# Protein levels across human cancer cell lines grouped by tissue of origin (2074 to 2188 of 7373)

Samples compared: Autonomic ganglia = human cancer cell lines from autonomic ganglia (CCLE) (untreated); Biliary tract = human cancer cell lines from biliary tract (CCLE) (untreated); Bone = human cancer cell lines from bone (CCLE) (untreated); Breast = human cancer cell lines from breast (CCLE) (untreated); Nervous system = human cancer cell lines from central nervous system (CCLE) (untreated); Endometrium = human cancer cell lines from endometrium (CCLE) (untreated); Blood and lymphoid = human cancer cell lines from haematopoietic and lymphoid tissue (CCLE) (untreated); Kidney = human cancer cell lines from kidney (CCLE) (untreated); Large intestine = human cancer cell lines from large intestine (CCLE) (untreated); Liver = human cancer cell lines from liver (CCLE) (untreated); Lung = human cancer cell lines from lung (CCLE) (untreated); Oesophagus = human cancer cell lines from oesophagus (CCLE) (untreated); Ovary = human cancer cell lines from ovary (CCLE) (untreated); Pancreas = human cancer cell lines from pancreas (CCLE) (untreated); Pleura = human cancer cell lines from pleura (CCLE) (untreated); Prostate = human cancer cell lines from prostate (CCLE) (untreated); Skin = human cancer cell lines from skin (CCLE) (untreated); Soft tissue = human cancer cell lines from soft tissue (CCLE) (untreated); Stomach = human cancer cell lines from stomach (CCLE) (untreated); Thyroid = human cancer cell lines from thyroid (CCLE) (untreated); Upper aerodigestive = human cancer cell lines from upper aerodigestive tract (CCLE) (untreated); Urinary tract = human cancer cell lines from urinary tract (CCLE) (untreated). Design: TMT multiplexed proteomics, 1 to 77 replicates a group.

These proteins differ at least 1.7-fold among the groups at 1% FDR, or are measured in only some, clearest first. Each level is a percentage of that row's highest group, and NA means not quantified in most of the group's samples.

| Symbol | Name | Autonomic ganglia | Biliary tract | Bone | Breast | Nervous system | Endometrium | Blood and lymphoid | Kidney | Large intestine | Liver | Lung | Oesophagus | Ovary | Pancreas | Pleura | Prostate | Skin | Soft tissue | Stomach | Thyroid | Upper aerodigestive | Urinary tract |
| --- | --- | --- | --- | --- | --- | --- | --- | --- | --- | --- | --- | --- | --- | --- | --- | --- | --- | --- | --- | --- | --- | --- | --- |
| FAM3C | Protein FAM3C | 32 | 34 | 23 | 43 | 62 | 39 | 27 | 48 | 43 | 31 | 43 | 52 | 41 | 100 | 24 | 48 | 41 | 29 | 46 | 38 | 65 | 47 |
| MGLL | Monoglyceride lipase | NA | 45 | 8 | 22 | 47 | 6 | 15 | 97 | 24 | 24 | 18 | 11 | 27 | 29 | 66 | 18 | 22 | 3 | 29 | 100 | 16 | 25 |
| CASP9 | Caspase-9 | NA | 28 | 38 | 37 | 39 | 43 | 100 | 70 | 57 | 48 | 50 | 39 | 42 | 39 | 27 | 43 | 57 | 44 | 48 | 35 | 35 | 43 |
| PLEKHF1 | Pleckstrin homology domain-containing family F member 1 | NA | 22 | 49 | 100 | 59 | 42 | 69 | 52 | 53 | 40 | 43 | 44 | 62 | 51 | 65 | 36 | 71 | 57 | 61 | 57 | 73 | 75 |
| ZEB1 | Zinc finger E-box-binding homeobox 1 | 100 | 28 | 43 | 12 | 52 | 14 | 40 | 27 | 11 | 35 | 30 | 12 | 31 | 26 | 40 | 7 | 28 | 57 | 6 | 59 | 13 | 12 |
| KANK1 | KN motif and ankyrin repeat domain-containing protein 1 | 30 | 49 | 46 | 45 | 100 | 55 | 37 | 94 | 54 | 68 | 36 | 53 | 90 | 30 | 95 | 45 | 95 | 45 | 46 | 59 | 55 | 61 |
| LAMTOR5 | Ragulator complex protein LAMTOR5 | 45 | 29 | 52 | 42 | 32 | 41 | 100 | 42 | 53 | 29 | 41 | 34 | 38 | 53 | 39 | 62 | 46 | 35 | 43 | 17 | 28 | 33 |
| MGAT4B | Alpha-1,3-mannosyl-glycoprotein 4-beta-N-acetylglucosaminyltransferase B | NA | 86 | 38 | 52 | 74 | 48 | 31 | 87 | 62 | 50 | 53 | 52 | 65 | 84 | 83 | 56 | 50 | 47 | 51 | 100 | 49 | 59 |
| ARHGAP18 | Rho GTPase-activating protein 18 | 25 | 38 | 18 | 28 | 41 | 17 | 31 | 47 | 50 | 36 | 27 | 28 | 19 | 48 | 100 | 24 | 46 | 28 | 36 | 84 | 28 | 29 |
| ARL4C | ADP-ribosylation factor-like protein 4C | 24 | 47 | 15 | 19 | 55 | 48 | 9 | 70 | 26 | 47 | 35 | NA | 29 | 43 | 35 | 15 | NA | 86 | 25 | 100 | 31 | 45 |
| RSU1 | Ras suppressor protein 1 | 47 | 23 | 25 | 42 | 58 | 36 | 54 | 87 | 39 | 42 | 37 | 30 | 40 | 36 | 56 | 29 | 47 | 41 | 35 | 100 | 25 | 43 |
| PRDM16 | Histone-lysine N-methyltransferase PRDM16 | NA | 21 | 18 | 16 | 29 | 24 | 15 | 17 | 26 | 29 | 21 | 28 | 100 | 37 | 23 | 19 | 16 | 23 | 45 | 14 | 52 | 26 |
| ERGIC1 | Endoplasmic reticulum-Golgi intermediate compartment protein 1 | 34 | 78 | 28 | 60 | 63 | 50 | 30 | 80 | 40 | 62 | 48 | 33 | 66 | 43 | 94 | 100 | 38 | 64 | 34 | 80 | 34 | 47 |
| IFIT3 | Interferon-induced protein with tetratricopeptide repeats 3 | 26 | 23 | 19 | 23 | 45 | 13 | 18 | 38 | 17 | 17 | 17 | 25 | 28 | 44 | 96 | 9 | 32 | 15 | 22 | 42 | 100 | 68 |
| VKORC1 | Vitamin K epoxide reductase complex subunit 1 | 60 | 67 | 45 | 59 | 100 | 34 | 27 | 63 | 28 | 42 | 52 | 34 | 57 | 40 | 69 | 47 | 93 | 86 | 39 | 86 | 44 | 57 |
| L3MBTL3 | Lethal(3)malignant brain tumor-like protein 3 | 46 | 20 | 100 | 27 | 33 | 42 | 51 | 24 | 34 | 34 | 40 | 58 | 37 | 43 | 27 | 46 | 37 | 47 | 16 | 32 | 42 | 33 |
| COL14A1 | Collagen alpha-1(XIV) chain | NA | NA | 20 | 25 | NA | 13 | NA | 16 | NA | NA | 17 | 15 | NA | NA | 14 | NA | 17 | 100 | NA | NA | 18 | 24 |
| TRIM47 | E3 ubiquitin-protein ligase TRIM47 | 100 | 59 | 28 | 43 | 80 | 28 | 24 | 82 | 45 | 43 | 44 | 40 | 33 | 57 | 81 | 43 | 38 | 21 | 48 | 53 | 41 | 24 |
| FBLN1 | Fibulin-1 | 61 | 31 | 65 | 43 | 64 | 69 | 21 | 30 | 20 | 58 | 29 | 52 | 39 | 27 | 28 | 20 | 22 | 45 | 24 | 100 | 44 | 67 |
| BICRAL | BRD4-interacting chromatin-remodeling complex-associated protein-like | 41 | 36 | 82 | 57 | 48 | 69 | 100 | NA | 73 | 54 | 53 | 59 | 50 | 56 | 27 | 73 | 48 | 38 | 65 | 31 | 50 | 58 |
| ACOT2 | Acyl-coenzyme A thioesterase 2, mitochondrial | 36 | 100 | 62 | 28 | 31 | 16 | 22 | 23 | 25 | 44 | 41 | 27 | 25 | 38 | 44 | 47 | 37 | 51 | 33 | 34 | 31 | 21 |
| DPYSL2 | Dihydropyrimidinase-related protein 2 | 58 | 18 | 100 | 23 | 65 | 23 | 60 | 44 | 46 | 25 | 33 | 17 | 33 | 19 | 32 | 72 | 41 | 37 | 47 | 51 | 13 | 32 |
| CLDN4 | Claudin-4 | NA | NA | 20 | 51 | NA | NA | NA | 54 | 72 | 18 | 28 | 100 | 26 | NA | 14 | NA | 8 | NA | NA | 22 | NA | 41 |
| CLDND1 | Claudin domain-containing protein 1 | 65 | NA | 62 | 47 | 71 | 55 | 31 | 68 | 45 | 51 | 55 | 74 | 76 | 66 | 40 | 51 | 58 | 53 | 51 | 95 | 100 | 73 |
| NANS | N-acetylneuraminate-9-phosphate synthase | 44 | 21 | 40 | 68 | 39 | 33 | 68 | 43 | 65 | 41 | 43 | 37 | 38 | 53 | 100 | 66 | 44 | 42 | 57 | 76 | 37 | 38 |
| DHRS7 | Dehydrogenase/reductase SDR family member 7 | 56 | 100 | 34 | 52 | 53 | 39 | 25 | 42 | 43 | 49 | 54 | 47 | 39 | 48 | 67 | 79 | 40 | 41 | 53 | 49 | 85 | 42 |
| SEMA3A | Semaphorin-3A | NA | 12 | 37 | 13 | 100 | 9 | 11 | 12 | 21 | 23 | 21 | 30 | 17 | 50 | 31 | NA | 15 | 40 | 16 | 53 | 26 | 20 |
| NCALD | Neurocalcin-delta | 100 | 17 | 12 | 29 | 52 | 29 | 26 | 78 | 27 | 28 | 41 | 21 | 31 | 49 | 46 | 35 | 42 | 16 | 27 | 42 | 17 | 36 |
| SLC41A3 | Solute carrier family 41 member 3 | 22 | 51 | 52 | 52 | 100 | 56 | 27 | 48 | 64 | 59 | 53 | 62 | 53 | 74 | 45 | 46 | 67 | 47 | 54 | 96 | 79 | 73 |
| NFATC2IP | NFATC2-interacting protein | 37 | 26 | 32 | 46 | 34 | 45 | 100 | 42 | 49 | 27 | 42 | 46 | 38 | 46 | 28 | 53 | 42 | 27 | 49 | 27 | 37 | 43 |
| AS3MT | Arsenite methyltransferase | 100 | 5 | 63 | 22 | 29 | 26 | 15 | 22 | 16 | 30 | 25 | 16 | 29 | 24 | 30 | 46 | 16 | 14 | 10 | 6 | 14 | 15 |
| MED19 | Mediator of RNA polymerase II transcription subunit 19 | 62 | 55 | 54 | 57 | 44 | 55 | 100 | 37 | 59 | 61 | 58 | 61 | 59 | 57 | 25 | 61 | 52 | 50 | 66 | 33 | 58 | 62 |
| NEDD4L | E3 ubiquitin-protein ligase NEDD4-like | 33 | 56 | 51 | 45 | 51 | 67 | 36 | 43 | 46 | 61 | 51 | 40 | 49 | 43 | 53 | 85 | 100 | 25 | 47 | 68 | 38 | 42 |
| PAX1 | Paired box protein Pax-1 | NA | 13 | 36 | 20 | 8 | 26 | 31 | NA | 11 | NA | 21 | 100 | 23 | 13 | 17 | 23 | NA | 7 | 10 | 64 | 55 | 24 |
| TPRN | Taperin | 25 | 49 | 43 | 66 | 46 | 88 | 54 | 56 | 100 | 67 | 45 | 67 | 66 | 72 | 20 | 57 | 47 | 41 | 91 | 40 | 50 | 57 |
| RBM17 | Splicing factor 45 | 100 | 60 | 82 | 56 | 39 | 81 | 94 | 46 | 58 | 51 | 57 | 78 | 66 | 55 | 32 | 58 | 46 | 64 | 49 | 31 | 68 | 69 |
| LIX1L | LIX1-like protein | 95 | 31 | 100 | 29 | 52 | 28 | 71 | 43 | 20 | 41 | 44 | 19 | 35 | 32 | 51 | 21 | 43 | 57 | 19 | 58 | 34 | 27 |
| CNN2 | Calponin-2 | 32 | 33 | 39 | 49 | 48 | 39 | 64 | 100 | 53 | 56 | 44 | 40 | 36 | 38 | 37 | 18 | 28 | 37 | 57 | 34 | 35 | 45 |
| SPRYD4 | SPRY domain-containing protein 4 | 46 | 55 | 61 | 43 | 49 | 60 | 27 | 41 | 52 | 65 | 58 | 65 | 58 | 56 | 41 | 100 | 53 | 68 | 49 | 35 | 66 | 47 |
| EHBP1L1 | EH domain-binding protein 1-like protein 1 | 80 | 32 | 44 | 42 | 57 | 39 | 46 | 64 | 44 | 44 | 52 | 70 | 46 | 81 | 71 | 47 | 42 | 20 | 51 | 62 | 100 | 54 |
| CERS2 | Ceramide synthase 2 | 45 | 100 | 32 | 40 | 52 | 35 | 24 | 50 | 29 | 46 | 42 | 31 | 36 | 45 | 35 | 43 | 33 | 39 | 30 | 32 | 39 | 34 |
| UHRF1 | E3 ubiquitin-protein ligase UHRF1 | 35 | 49 | 100 | 37 | 25 | 46 | 57 | 22 | 30 | 35 | 34 | 53 | 36 | 33 | 17 | 31 | 28 | 48 | 30 | 22 | 56 | 53 |
| ATIC | Bifunctional purine biosynthesis protein ATIC | 75 | 51 | 50 | 50 | 37 | 47 | 100 | 65 | 72 | 64 | 65 | 45 | 52 | 52 | 47 | 56 | 61 | 79 | 67 | 53 | 35 | 49 |
| ZNF143 | Zinc finger protein 143 | 64 | 36 | 77 | 50 | 38 | 53 | 100 | 39 | 54 | 50 | 50 | 58 | 50 | 48 | 37 | 57 | 48 | 45 | 53 | 34 | 53 | 67 |
| RMI2 | RecQ-mediated genome instability protein 2 | 51 | 36 | 55 | 55 | 48 | 66 | 100 | 34 | 50 | 57 | 53 | 82 | 43 | 43 | 43 | 66 | 49 | 47 | 45 | 29 | 52 | 56 |
| FBN2 | Fibrillin-2 | 13 | 14 | 25 | 19 | 28 | 26 | 16 | 20 | 14 | 17 | 20 | 32 | 48 | 16 | 55 | 11 | 17 | 30 | 20 | 100 | 25 | 43 |
| CBARP | Voltage-dependent calcium channel beta subunit-associated regulatory protein | 77 | 34 | 52 | NA | 54 | 100 | 18 | NA | NA | NA | 43 | NA | 49 | 42 | NA | 76 | NA | 78 | 45 | 27 | 56 | NA |
| HSP90B1 | Endoplasmin | 59 | 46 | 72 | 50 | 89 | 100 | 36 | 53 | 52 | 65 | 62 | 64 | 60 | 60 | 74 | 75 | 66 | 77 | 58 | 57 | 68 | 81 |
| B3GLCT | Beta-1,3-glucosyltransferase | 46 | 97 | 100 | 45 | 67 | 55 | 25 | 43 | 36 | 42 | 44 | 56 | 48 | 48 | 57 | 46 | 68 | 52 | 59 | 57 | 53 | 67 |
| A6NP81 |  | NA | 21 | NA | NA | 11 | 14 | 100 | NA | NA | NA | NA | NA | NA | NA | NA | NA | NA | 7 | NA | NA | NA | NA |
| NOLC1 | Nucleolar and coiled-body phosphoprotein 1 | 63 | 36 | 68 | 44 | 29 | 63 | 73 | 43 | 60 | 57 | 54 | 75 | 60 | 53 | 35 | 100 | 47 | 59 | 63 | 16 | 77 | 47 |
| SRGN | Serglycin | NA | 7 | NA | NA | 12 | 4 | 20 | NA | NA | NA | NA | NA | NA | NA | 100 | 7 | NA | 3 | 7 | 31 | NA | NA |
| PEAK1 | Inactive tyrosine-protein kinase PEAK1 | 24 | 38 | 61 | 36 | 59 | 45 | 29 | 36 | 34 | 42 | 33 | 38 | 58 | 34 | 50 | 18 | 51 | 54 | 44 | 100 | 32 | 42 |
| RPS12 | Small ribosomal subunit protein eS12 | 50 | 32 | 51 | 47 | 51 | 47 | 100 | 56 | 57 | 52 | 55 | 57 | 53 | 53 | 44 | 54 | 56 | 52 | 53 | 46 | 49 | 55 |
| CCDC120 | Coiled-coil domain-containing protein 120 | NA | 38 | 52 | 64 | 23 | 84 | 32 | NA | 64 | 42 | 38 | 75 | 56 | 49 | 15 | 41 | NA | 25 | 68 | 25 | 100 | 51 |
| DERPC | Decreased expression in renal and prostate cancer protein | 34 | 41 | 38 | 52 | 26 | 46 | 100 | 49 | 52 | 39 | 45 | 40 | 40 | 56 | 28 | 44 | 40 | 49 | 52 | 29 | 33 | 38 |
| RSPRY1 | RING finger and SPRY domain-containing protein 1 | 53 | 100 | 48 | 58 | 67 | 58 | 34 | 59 | 49 | 62 | 57 | 48 | 71 | 58 | 58 | 43 | 47 | 65 | 58 | 94 | 69 | 56 |
| CCS | Copper chaperone for superoxide dismutase | 36 | 28 | 51 | 58 | 45 | 49 | 100 | 52 | 62 | 63 | 55 | 43 | 51 | 48 | 34 | 61 | 50 | 61 | 67 | 42 | 56 | 45 |
| PPM1F | Protein phosphatase 1F | 100 | 40 | 56 | 37 | 51 | 28 | 62 | 58 | 30 | 42 | 39 | 24 | 31 | 33 | 78 | 32 | 71 | 48 | 25 | 56 | 30 | 31 |
| TM7SF2 | Delta(14)-sterol reductase TM7SF2 | 11 | 16 | 13 | 26 | 9 | 26 | 15 | 11 | 20 | 24 | 18 | 19 | 34 | 30 | 11 | 100 | 12 | 15 | 21 | 9 | 18 | 12 |
| ALPK3 | Alpha-protein kinase 3 | NA | 5 | NA | NA | NA | NA | NA | NA | NA | NA | NA | NA | NA | NA | NA | NA | NA | 100 | NA | NA | NA | NA |
| CD40 | Tumor necrosis factor receptor superfamily member 5 | 9 | 32 | 19 | 11 | 9 | 46 | 23 | 100 | 7 | 17 | 30 | 10 | 40 | 85 | 15 | 8 | 10 | 5 | 12 | 59 | 32 | 16 |
| RDH11 | Retinol dehydrogenase 11 | 37 | 64 | 46 | 53 | 65 | 45 | 31 | 34 | 41 | 54 | 57 | 53 | 47 | 46 | 57 | 100 | 50 | 47 | 48 | 56 | 86 | 54 |
| LARP4B | La-related protein 4B | 73 | 48 | 47 | 58 | 33 | 50 | 100 | 64 | 60 | 54 | 50 | 57 | 45 | 61 | 52 | 56 | 47 | 48 | 64 | 33 | 50 | 59 |
| NELL2 | Protein kinase C-binding protein NELL2 | 12 | NA | 100 | NA | NA | NA | NA | NA | NA | NA | NA | NA | NA | NA | 8 | NA | NA | NA | NA | NA | NA | NA |
| NHEJ1 | Non-homologous end-joining factor 1 | 48 | 63 | 78 | 62 | 53 | 57 | 100 | 70 | 87 | 96 | 65 | 62 | 62 | 49 | 90 | 53 | 81 | 77 | 93 | 27 | 40 | 54 |
| GPX7 | Glutathione peroxidase 7 | 83 | 6 | 100 | 11 | 12 | 19 | 49 | 10 | 11 | 15 | 13 | 8 | 20 | 11 | 13 | 13 | 12 | 17 | 7 | 7 | 17 | 15 |
| ATP8B1 | Phospholipid-transporting ATPase IC | NA | 100 | 24 | 70 | 55 | 35 | 21 | 39 | 70 | 45 | 43 | 32 | 42 | 70 | NA | 79 | 23 | 42 | 67 | 91 | 73 | 71 |
| OARD1 | ADP-ribose glycohydrolase OARD1 | NA | NA | 56 | 53 | 37 | 41 | 100 | 52 | 66 | 59 | 51 | 46 | 55 | 56 | 28 | 66 | 51 | 57 | 50 | 63 | 29 | 40 |
| SOD3 | Extracellular superoxide dismutase [Cu-Zn] | 10 | NA | 16 | NA | 26 | NA | 8 | NA | NA | NA | 9 | 9 | 100 | 11 | NA | 14 | 9 | 8 | 8 | <1 | 11 | NA |
| MEGF9 | Multiple epidermal growth factor-like domains protein 9 | 40 | 22 | 100 | 51 | 64 | 89 | 26 | 44 | 34 | 57 | 52 | 71 | 45 | 52 | 15 | 46 | 52 | 18 | 30 | 60 | 38 | 54 |
| POLR3G | DNA-directed RNA polymerase III subunit RPC7 | 33 | 24 | 47 | 33 | 22 | 39 | 76 | 31 | 35 | 34 | 45 | 45 | 33 | 41 | 100 | 44 | 59 | 22 | 36 | 26 | 38 | 33 |
| RAD51AP1 | RAD51-associated protein 1 | 36 | 32 | 33 | 53 | 36 | 39 | 100 | 37 | 41 | 53 | 42 | 54 | 47 | 55 | 23 | 52 | 41 | 38 | 37 | 14 | 31 | 41 |
| HSPA1L | Heat shock 70 kDa protein 1-like | 100 | 13 | 14 | 17 | 10 | 15 | 9 | 14 | 13 | 16 | 16 | 16 | 21 | 12 | 8 | 22 | 19 | 9 | 9 | 10 | 24 | 9 |
| SNTB2 | Beta-2-syntrophin | 45 | 81 | 67 | 66 | 91 | 70 | 33 | 74 | 52 | 73 | 65 | 72 | 63 | 64 | 91 | 94 | 74 | 53 | 63 | 100 | 67 | 68 |
| ATP6V0A1 | V-type proton ATPase 116 kDa subunit a 1 | 44 | 100 | 35 | 51 | 78 | 49 | 34 | 66 | 50 | 47 | 47 | 40 | 43 | 52 | 56 | 57 | 80 | 51 | 53 | 54 | 49 | 38 |
| NDFIP2 | NEDD4 family-interacting protein 2 | NA | NA | NA | 31 | 51 | NA | NA | 91 | 72 | 40 | 31 | 38 | 46 | 80 | 24 | 66 | 44 | 48 | 68 | 38 | 100 | 64 |
| HPSE | Heparanase | 100 | 44 | 30 | 28 | 55 | 41 | 12 | 19 | 38 | 19 | 33 | 80 | 50 | 52 | 50 | 33 | 24 | 25 | 42 | 61 | 43 | 36 |
| MOB1B | MOB kinase activator 1B | 40 | 51 | 39 | 50 | 48 | 37 | 100 | 79 | 64 | 48 | 49 | 39 | 51 | 42 | 91 | 34 | 60 | 68 | 65 | 57 | 34 | 45 |
| MPST | 3-mercaptopyruvate sulfurtransferase | 52 | 31 | 56 | 47 | 33 | 54 | 75 | 50 | 70 | 100 | 45 | 42 | 45 | 50 | 25 | 63 | 45 | 39 | 62 | 41 | 40 | 44 |
| PPIL1 | Peptidyl-prolyl cis-trans isomerase-like 1 | 84 | 52 | 88 | 65 | 58 | 76 | 100 | 52 | 65 | 73 | 77 | 77 | 64 | 67 | 38 | 77 | 62 | 59 | 72 | 56 | 66 | 66 |
| NELFE | Negative elongation factor E | 71 | 39 | 60 | 57 | 40 | 52 | 100 | 50 | 63 | 57 | 62 | 67 | 56 | 60 | 36 | 48 | 51 | 47 | 61 | 36 | 56 | 69 |
| KAT8 | Histone acetyltransferase KAT8 | 78 | 72 | 61 | 66 | 52 | 64 | 100 | 54 | 73 | 58 | 63 | 55 | 63 | 67 | 42 | 51 | 54 | 54 | 66 | 46 | 65 | 58 |
| MEX3C | RNA-binding E3 ubiquitin-protein ligase MEX3C | 92 | 35 | 78 | 59 | 40 | 55 | 100 | 46 | 44 | 50 | 51 | 35 | 40 | 28 | 33 | 53 | 56 | 84 | 50 | 42 | 27 | 56 |
| CASP2 | Caspase-2 | 36 | 36 | 80 | 62 | 46 | 54 | 100 | 47 | 73 | 51 | 51 | 46 | 43 | 53 | 30 | 55 | 66 | 41 | 51 | 38 | 31 | 54 |
| FKBP11 | Peptidyl-prolyl cis-trans isomerase FKBP11 | 65 | 28 | 27 | 27 | 41 | 9 | 55 | 63 | 62 | 56 | 41 | 41 | 43 | 60 | 44 | 38 | 100 | 12 | 29 | 40 | 79 | 15 |
| TDP1 | Tyrosyl-DNA phosphodiesterase 1 | 35 | 45 | 51 | 63 | 52 | 46 | 100 | 56 | 66 | 54 | 61 | 47 | 53 | 47 | 64 | 57 | 51 | 87 | 62 | 92 | 46 | 54 |
| SERPINB8 | Serpin B8 | 38 | 20 | 19 | 20 | 32 | 13 | 23 | 33 | 29 | 18 | 26 | 18 | 22 | 24 | 100 | 14 | 37 | 12 | 45 | 73 | 22 | 41 |
| MARVELD3 | MARVEL domain-containing protein 3 | NA | 14 | 14 | NA | 8 | 74 | 13 | NA | NA | NA | 29 | 31 | 34 | 60 | 4 | NA | NA | 9 | 43 | 4 | 100 | 20 |
| TIPIN | TIMELESS-interacting protein | 50 | 36 | 91 | 56 | 43 | 65 | 100 | 40 | 57 | 53 | 60 | 64 | 55 | 56 | 30 | 67 | 54 | 60 | 42 | 20 | 55 | 60 |
| SYNGR2 | Synaptogyrin-2 | 49 | 95 | 32 | 80 | 33 | 49 | 56 | 65 | 72 | 48 | 48 | 51 | 65 | 58 | 50 | 100 | 38 | 28 | 69 | 40 | 69 | 45 |
| EPHA1 | Ephrin type-A receptor 1 | NA | NA | 30 | 53 | 21 | 50 | 22 | 16 | 79 | 27 | 34 | 58 | 48 | 54 | 22 | 36 | 23 | 33 | 75 | 27 | 100 | 66 |
| DNAJC7 | DnaJ homolog subfamily C member 7 | 51 | 39 | 47 | 46 | 56 | 60 | 100 | 62 | 52 | 52 | 59 | 49 | 49 | 46 | 55 | 44 | 61 | 46 | 48 | 50 | 44 | 52 |
| GOLGB1 | Golgin subfamily B member 1 | 79 | 100 | 71 | 68 | 83 | 63 | 37 | 73 | 57 | 60 | 59 | 66 | 79 | 69 | 61 | 63 | 53 | 59 | 63 | 67 | 71 | 65 |
| AMOTL1 | Angiomotin-like protein 1 | 38 | 14 | 58 | 41 | 40 | 51 | 43 | 30 | 20 | 38 | 35 | 53 | 55 | 55 | 57 | 43 | 58 | 85 | 28 | 88 | 56 | 100 |
| PTGS2 | Prostaglandin G/H synthase 2 | 16 | 12 | 10 | 12 | 21 | 10 | 10 | 11 | 9 | 8 | 14 | 14 | 11 | 16 | 17 | 13 | 13 | 11 | 12 | 97 | 100 | 40 |
| MAPKAPK3 | MAP kinase-activated protein kinase 3 | 62 | 62 | 28 | 65 | 52 | 60 | 99 | 74 | 79 | 43 | 53 | 44 | 56 | 63 | 100 | 68 | 63 | 47 | 55 | 75 | 41 | 54 |
| OXCT1 | Succinyl-CoA:3-ketoacid coenzyme A transferase 1, mitochondrial | 44 | 9 | 70 | 45 | 55 | 46 | 58 | 19 | 39 | 18 | 60 | 57 | 38 | 54 | 95 | 100 | 48 | 29 | 46 | 45 | 64 | 64 |
| BNIP3 | BCL2/adenovirus E1B 19 kDa protein-interacting protein 3 | NA | 66 | 38 | 51 | 100 | 77 | 26 | 71 | 20 | 77 | 45 | 42 | 56 | 21 | 42 | 92 | 51 | 82 | 20 | 35 | 46 | 32 |
| PBRM1 | Protein polybromo-1 | 53 | 16 | 100 | 65 | 79 | 63 | 91 | 38 | 71 | 74 | 66 | 88 | 69 | 69 | 60 | 67 | 62 | 50 | 70 | 67 | 86 | 80 |
| EMILIN1 | EMILIN-1 | 88 | 8 | 100 | NA | 67 | 9 | 11 | NA | NA | NA | NA | NA | NA | NA | NA | 8 | NA | 9 | NA | 11 | NA | NA |
| CELSR3 | Cadherin EGF LAG seven-pass G-type receptor 3 | NA | NA | NA | NA | 100 | NA | NA | 46 | NA | NA | NA | NA | NA | NA | 15 | 54 | NA | NA | 26 | 58 | NA | NA |
| ZCCHC24 | Zinc finger CCHC domain-containing protein 24 | 100 | NA | 73 | 30 | 89 | 29 | 29 | 36 | NA | NA | 33 | 14 | 39 | 24 | 69 | 55 | 76 | 37 | 36 | 15 | 22 | 43 |
| TRIM21 | E3 ubiquitin-protein ligase TRIM21 | 47 | 37 | 19 | 44 | 51 | 37 | 64 | 84 | 55 | 43 | 38 | 42 | 43 | 67 | 100 | 36 | 43 | 39 | 53 | 90 | 60 | 80 |
| RBKS | Ribokinase | 16 | 91 | 18 | 37 | 24 | 37 | 37 | 100 | 32 | 41 | 31 | 23 | 39 | 29 | 34 | 38 | 19 | 29 | 41 | 34 | 25 | 24 |
| NCAM2 | Neural cell adhesion molecule 2 | 31 | NA | 91 | NA | 6 | NA | 6 | NA | 5 | NA | NA | 5 | NA | 5 | 7 | 100 | NA | 7 | NA | 7 | NA | NA |
| BRCA1 | Breast cancer type 1 susceptibility protein | 60 | 73 | 81 | 55 | 55 | 80 | 90 | 44 | 75 | 59 | 72 | 100 | 47 | 75 | 24 | 58 | 60 | 57 | 59 | 27 | 62 | 76 |
| CCNA2 | Cyclin-A2 | 75 | 41 | 80 | 72 | 36 | 54 | 100 | 38 | 55 | 55 | 58 | 58 | 49 | 61 | 24 | 32 | 50 | 63 | 52 | 38 | 48 | 58 |
| TDP2 | Tyrosyl-DNA phosphodiesterase 2 | 52 | 47 | 88 | 45 | 40 | 59 | 100 | 51 | 56 | 61 | 68 | 68 | 55 | 47 | 48 | 50 | 41 | 53 | 40 | 39 | 37 | 47 |
| TMEM230 | Transmembrane protein 230 | 83 | 69 | 51 | 46 | 74 | 54 | 34 | 59 | 33 | 58 | 54 | 41 | 51 | 51 | 65 | 45 | 66 | 49 | 55 | 100 | 68 | 60 |
| PPP1R13B | Apoptosis-stimulating of p53 protein 1 | 100 | NA | 59 | 68 | 47 | 76 | 31 | 47 | 60 | 48 | 48 | 70 | 87 | 57 | 49 | 86 | 41 | 48 | 71 | 67 | 71 | 46 |
| PIK3CG | Phosphatidylinositol 4,5-bisphosphate 3-kinase catalytic subunit gamma isoform | NA | NA | 17 | NA | 17 | 25 | 100 | NA | NA | NA | NA | NA | NA | NA | NA | NA | NA | 21 | NA | NA | NA | NA |
| UNC13D | Protein unc-13 homolog D | 49 | 63 | 20 | 62 | 27 | 30 | 79 | 35 | 40 | 35 | 40 | 66 | 30 | 100 | 50 | 31 | 30 | 19 | 48 | 43 | 44 | 42 |
| BLM | RecQ-like DNA helicase BLM | 57 | 71 | 93 | 47 | 50 | 54 | 100 | 53 | 61 | 65 | 62 | 77 | 54 | 59 | 31 | 47 | 69 | 59 | 53 | 33 | 72 | 65 |
| SRC | Proto-oncogene tyrosine-protein kinase Src | 59 | 90 | 44 | 48 | 59 | 67 | 29 | 100 | 55 | 69 | 46 | 64 | 49 | 63 | 54 | 59 | 51 | 56 | 83 | 68 | 69 | 64 |